**Proteins in conditioned medium of six human non-small cell lung cancer cell lines [1-230 of 461]**

Conditioned medium, the proteins that cultured cells release into their surroundings, was collected from six human non-small cell lung cancer lines: SW1573, H2228, H522, H1650, H1975 and H1703. The lines differ in how sensitive they are to cisplatin, a platinum drug that crosslinks DNA. Proteins were separated by gel electrophoresis and quantified by spectral counting. SW1573 was grown in DMEM and the others in RPMI-1640.

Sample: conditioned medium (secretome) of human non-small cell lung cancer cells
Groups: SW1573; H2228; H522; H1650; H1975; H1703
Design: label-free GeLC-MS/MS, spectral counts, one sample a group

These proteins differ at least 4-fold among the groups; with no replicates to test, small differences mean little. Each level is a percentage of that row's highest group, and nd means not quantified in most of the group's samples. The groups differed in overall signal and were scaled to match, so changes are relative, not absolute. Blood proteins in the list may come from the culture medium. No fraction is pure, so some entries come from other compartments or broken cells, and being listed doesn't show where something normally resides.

gene_name,accession,SW1573,H2228,H522,H1650,H1975,H1703
C3,P01024,nd,59,nd,21,100,<1
FLNB,O75369,25,60,20,100,52,43
PLEC,Q15149,37,100,15,78,27,42
THBS1,P07996,97,36,<1,100,12,<1
COL1A1,P02452,100,71,nd,<1,10,2
AHNAK,Q09666,11,100,16,38,59,11
ACTN4,O43707,34,34,20,100,31,27
NID1,P14543,nd,20,11,33,nd,100
FN1,P02751,75,76,1,100,73,5
MACF1,Q9UPN3,26,8,100,5,5,31
LAMA5,O15230,100,70,18,51,6,23
CCN2,P29279,100,52,3,20,2,13
AGRN,O00468,100,58,29,26,18,1
LAMC1,P11047,100,56,18,42,12,23
COL11A1,P12107,3,3,100,nd,<1,nd
FAT1,Q14517,100,60,nd,9,13,8
COL5A2,P05997,<1,nd,100,nd,nd,98
MAMDC2,Q7Z304,100,50,<1,3,7,nd
LAMC2,Q13753,nd,100,nd,36,nd,<1
FASN,P49327,42,73,88,8,51,100
DYNC1H1,Q14204,76,100,96,11,75,36
TGFBI,Q15582,2,100,1,64,97,3
FBN1,P35555,nd,73,nd,100,nd,23
TNC,P24821,100,5,nd,3,32,nd
ALDH1A1,P00352,18,<1,100,25,2,75
SERPINE1,P05121,70,19,16,22,13,100
PLAT,P00750,18,100,nd,2,18,nd
TLN1,Q9Y490,46,100,57,16,53,75
SPARC,P09486,100,41,<1,46,33,1
MFGE8,Q08431,4,13,100,11,17,11
KRT19,P08727,13,100,<1,25,25,6
LAMB3,Q13751,nd,100,nd,22,nd,nd
CLU,P10909,100,68,30,10,48,6
HSPG2,P98160,36,89,100,68,70,1
KRT8,P05787,77,100,12,65,64,11
VGF,O15240,67,26,100,6,48,nd
TPR,P12270,8,6,100,2,11,31
TPM2,P07951,29,14,13,100,14,38
LGALS3BP,Q08380,54,53,10,71,100,16
COL12A1,Q99715,nd,41,nd,11,100,77
IGF2R,P11717,71,47,65,18,33,100
CD109,Q6YHK3,20,100,nd,14,66,56
NUCB1,Q02818,47,21,49,54,67,100
CTSD,P07339,54,100,17,22,100,21
LOXL2,Q9Y4K0,100,62,11,27,46,7
TPM1,P09493,10,2,nd,100,1,9
HSP90B1,P14625,100,48,39,87,25,51
GCG,P01275,3,1,100,15,4,3
LAMB1,P07942,50,41,nd,100,nd,13
IQGAP1,P46940,35,100,18,33,72,66
ANXA2,P07355,25,100,40,82,39,59
PLS3,P13797,32,42,10,91,100,73
LAMB2,P55268,100,62,37,nd,8,15
DKK1,O94907,100,57,nd,9,27,nd
SERPINE2,P07093,100,26,47,73,nd,2
CRIM1,Q9NZV1,100,11,nd,21,22,30
MAP1B,P46821,47,45,100,86,22,45
ANXA1,P04083,21,100,48,31,40,47
CALU,O43852,65,40,36,100,17,27
PXDN,Q92626,nd,80,12,19,11,100
MAP4,P27816,39,16,52,68,75,100
GANAB,Q14697,100,41,45,52,11,43
GPC1,P35052,100,75,24,68,90,10
DST,Q03001,nd,16,100,nd,2,2
COL5A1,P20908,100,74,nd,10,26,nd
HEXB,P07686,100,62,17,37,62,41
HUWE1,Q7Z6Z7,28,49,40,10,100,21
C4A,P0C0L4,5,2,nd,3,100,nd
GOLM1,Q8NBJ4,100,77,35,45,70,23
FSTL1,Q12841,100,54,11,97,27,2
PTPRF,P10586,100,24,65,7,31,36
PRKDC,P78527,2,53,100,nd,22,36
CSPG4,Q6UVK1,nd,100,5,nd,57,nd
TGFB2,P61812,100,57,nd,7,18,nd
CAD,P27708,100,20,88,21,97,82
PLAU,P00749,nd,100,nd,22,84,nd
PLOD3,O60568,100,28,22,76,34,66
IGFBP7,Q16270,79,100,nd,18,18,nd
TGM2,P21980,100,70,nd,89,12,7
PPL,O60437,3,100,nd,30,nd,nd
GRN,P28799,100,55,20,20,77,19
PLIN3,O60664,8,100,nd,nd,33,12
PRKCSH,P14314,81,26,24,100,47,61
SFN,P31947,43,71,2,100,80,5
PYGB,P11216,16,88,36,85,100,20
ERAP1,Q9NZ08,25,100,8,29,nd,65
UBR4,Q5T4S7,6,15,100,nd,14,30
GOT2,P00505,73,21,33,100,26,56
AKR1C1,Q04828,nd,100,nd,nd,9,nd
HYOU1,Q9Y4L1,100,17,48,17,5,60
KRT7,Q3KNV1,nd,100,2,4,31,nd
IVL,P07476,nd,11,nd,100,nd,nd
CILP2,Q8IUL8,nd,nd,nd,4,100,nd
LDLR,P01130,100,53,22,9,73,67
MMP10,P09238,100,53,nd,9,2,5
SEMA3C,Q99985,94,2,100,4,5,19
ERAP2,Q6P179,nd,100,nd,31,13,36
FTL,P02792,31,100,86,nd,5,45
HMGB2,P26583,100,78,50,19,55,68
UGGT1,Q9NYU2,100,49,26,37,26,20
SEMA3A,Q14563,nd,nd,100,nd,18,63
COL6A1,P12109,82,100,59,57,53,20
CLSTN3,Q9BQT9,nd,nd,7,nd,3,100
NQO1,P15559,42,100,25,34,8,35
GART,P22102,36,39,100,19,11,48
TAGLN2,P37802,30,100,23,79,97,57
CDC37,Q16543,20,33,35,25,100,36
PLOD2,O00469,10,10,nd,100,28,nd
FBLN1,P23142,nd,10,89,100,nd,70
DNMT1,P26358,3,39,12,nd,100,28
TRIM28,Q13263,62,21,36,36,100,34
CPE,P16870,nd,91,24,26,100,22
SFTPB,P07988,nd,100,nd,nd,12,nd
HK1,P19367,4,59,15,100,76,32
EPRS1,P07814,25,67,44,68,100,93
LGMN,Q99538,92,64,37,16,100,35
MET,P08581,100,73,nd,42,65,23
RPL5,P46777,100,19,59,69,36,52
PTGR1,Q14914,nd,100,2,37,42,23
G6PD,P11413,7,100,62,27,57,39
PDCD6IP,Q8WUM4,11,53,38,5,18,100
NONO,Q15233,67,31,100,22,58,81
EIF3A,Q14152,7,44,100,nd,71,60
CCN1,O00622,100,45,90,17,12,7
POFUT1,Q9H488,60,20,3,100,9,20
PFAS,O15067,79,14,44,17,100,96
CTSC,P53634,94,88,nd,95,100,7
THBS3,P49746,nd,nd,100,nd,76,10
GSN,P06396,nd,100,18,96,57,28
DHX9,Q08211,23,66,58,17,54,100
APOE,P02649,nd,35,100,12,55,14
SERPINA3,P01011,nd,100,nd,nd,13,nd
DLD,P09622,55,6,57,82,7,100
SDC4,P31431,51,39,nd,100,53,14
LTBP3,Q9NS15,100,24,6,nd,nd,40
GALNT2,Q10471,100,75,36,24,27,25
EXT2,Q93063,100,33,6,6,10,nd
ATRN,O75882,100,30,42,6,90,29
TPP2,P29144,100,27,33,6,20,65
APEX1,P27695,44,72,67,18,100,62
SNRNP200,O75643,25,22,100,6,34,49
WARS1,P23381,17,87,63,68,100,34
HLA-A,P04439,46,100,32,12,14,53
CASP3,P42574,100,16,3,12,7,11
PROCR,Q9UNN8,100,53,17,6,62,nd
S100A11,P31949,59,73,6,100,52,nd
RCN1,Q15293,55,32,17,100,28,8
LRPPRC,P42704,4,nd,76,nd,nd,100
ALPP,P05187,nd,100,nd,6,nd,nd
C1R,P00736,nd,100,nd,nd,25,4
VCAN,P13611,nd,61,3,nd,100,nd
SSB,P05455,77,52,86,19,100,86
SEMA7A,O75326,100,33,nd,26,7,nd
PAFAH1B1,P43034,18,27,34,92,33,100
IGFBP3,P17936,9,100,nd,59,nd,36
GLUD1,P00367,22,nd,53,100,nd,85
XPO1,O14980,18,68,100,nd,52,37
NEO1,Q92859,100,27,95,nd,nd,21
PRCP,P42785,100,41,22,47,91,41
C1S,P09871,nd,100,22,nd,nd,17
AKR1C3,P42330,nd,100,nd,nd,11,nd
KTN1,Q86UP2,5,100,29,48,30,42
NUCB2,P80303,23,14,6,28,100,nd
GBA1,P04062,69,49,80,21,100,17
CTSB,P07858,79,84,26,69,100,17
CAB39,Q9Y376,5,100,7,7,75,9
FRAS1,Q86XX4,81,100,nd,14,20,nd
PAM,P19021,100,47,nd,14,67,60
MANF,P55145,100,39,53,64,20,22
POGLUT2,Q6UW63,100,18,nd,nd,nd,nd
MAN1B1,Q9UKM7,100,18,3,7,24,nd
NOMO2,Q5JPE7,100,21,nd,50,24,13
LMNB1,P20700,100,61,59,nd,28,13
TAGLN,Q01995,100,57,nd,nd,24,nd
SYNCRIP,O60506,nd,83,63,14,76,100
NARS1,O43776,24,43,40,14,44,100
PRNP,P04156,62,33,10,100,68,13
ACTR2,P61160,24,51,50,100,60,74
PAICS,P22234,29,76,80,21,100,79
G3BP1,Q13283,59,100,58,15,78,67
RNH1,P13489,50,86,100,30,41,23
DDAH1,O94760,75,37,100,22,4,5
PPT1,P50897,100,86,24,7,29,18
COLGALT1,Q8NBJ5,100,nd,nd,15,25,nd
HSPA13,P48723,100,64,31,22,42,23
ERP29,P30040,100,49,28,67,25,41
IPO7,O95373,45,72,94,15,100,64
DPYSL2,Q16555,46,100,7,46,89,19
MDK,P21741,36,23,100,nd,4,nd
MMP3,P08254,nd,nd,nd,100,4,nd
ERO1A,Q96HE7,62,93,4,100,26,28
CLUH,O75153,21,12,29,nd,100,38
HNRNPA3,P51991,79,75,87,16,52,100
HSPA9,P38646,58,16,84,nd,nd,100
GDF15,Q99988,100,28,nd,nd,4,nd
ADAM10,O14672,100,44,26,31,17,43
GLG1,Q92896,64,100,4,16,93,nd
ARHGDIB,P52566,5,100,nd,24,nd,5
AP2B1,P63010,11,83,80,57,55,100
RCC2,Q9P258,94,46,57,16,50,100
IGFBP4,P22692,83,100,8,91,92,45
SERPINF1,P36955,17,100,4,25,74,20
BLVRB,P30043,22,100,42,16,18,10
EIF4G1,Q04637,11,100,31,8,92,30
ATP6AP2,O75787,100,100,65,nd,60,20
FKBP10,Q96AY3,100,13,12,nd,5,50
CAST,P20810,17,13,nd,100,47,81
UPF1,Q92900,17,22,36,nd,100,36
HTRA1,Q92743,nd,65,20,9,100,47
IPO9,Q96P70,17,48,100,60,43,68
DBN1,Q16643,35,nd,100,17,5,84
H4C1,P62805,40,13,100,60,34,42
NIBAN2,Q96TA1,46,100,4,43,43,16
GCLC,P48506,nd,100,nd,nd,nd,5
ACO1,P21399,23,100,nd,26,10,16
ADAM9,Q13443,64,44,48,9,53,100
AXL,P30530,100,66,nd,52,15,nd
SLK,Q9H2G2,nd,14,33,nd,100,11
BMP1,P13497,nd,100,34,18,40,5
DIAPH1,O60610,nd,100,67,nd,75,5
IDH1,O75874,6,100,75,54,60,60
MUC1,P15941,nd,100,nd,9,20,5
CBR1,P16152,6,100,42,45,80,77
VPS26A,O75436,18,41,42,100,61,67
SCRN1,Q12765,55,51,13,100,30,50
AIFM1,O95831,18,9,76,27,25,100
CRTAP,O75718,100,42,13,37,16,45
ERP44,Q9BS26,100,33,9,74,31,28
SORL1,Q92673,100,5,nd,nd,5,nd
PTPRK,Q15262,100,52,nd,9,68,nd

Extracellular matrix and basement membrane proteins are prominent near the top of the list, including fibronectin, collagens, laminins, nidogen, agrin and thrombospondin-1. Several of them vary sharply between lines: COL1A1, tenascin and CCN2 peak in SW1573, while fibronectin and thrombospondin-1 are barely detected in H522 and H1703. Conditioned medium also picks up intracellular proteins from cell turnover, such as plectin, AHNAK and dynein heavy chain, and each line is a single sample with different genetic backgrounds, so differences reflect the lines as a whole.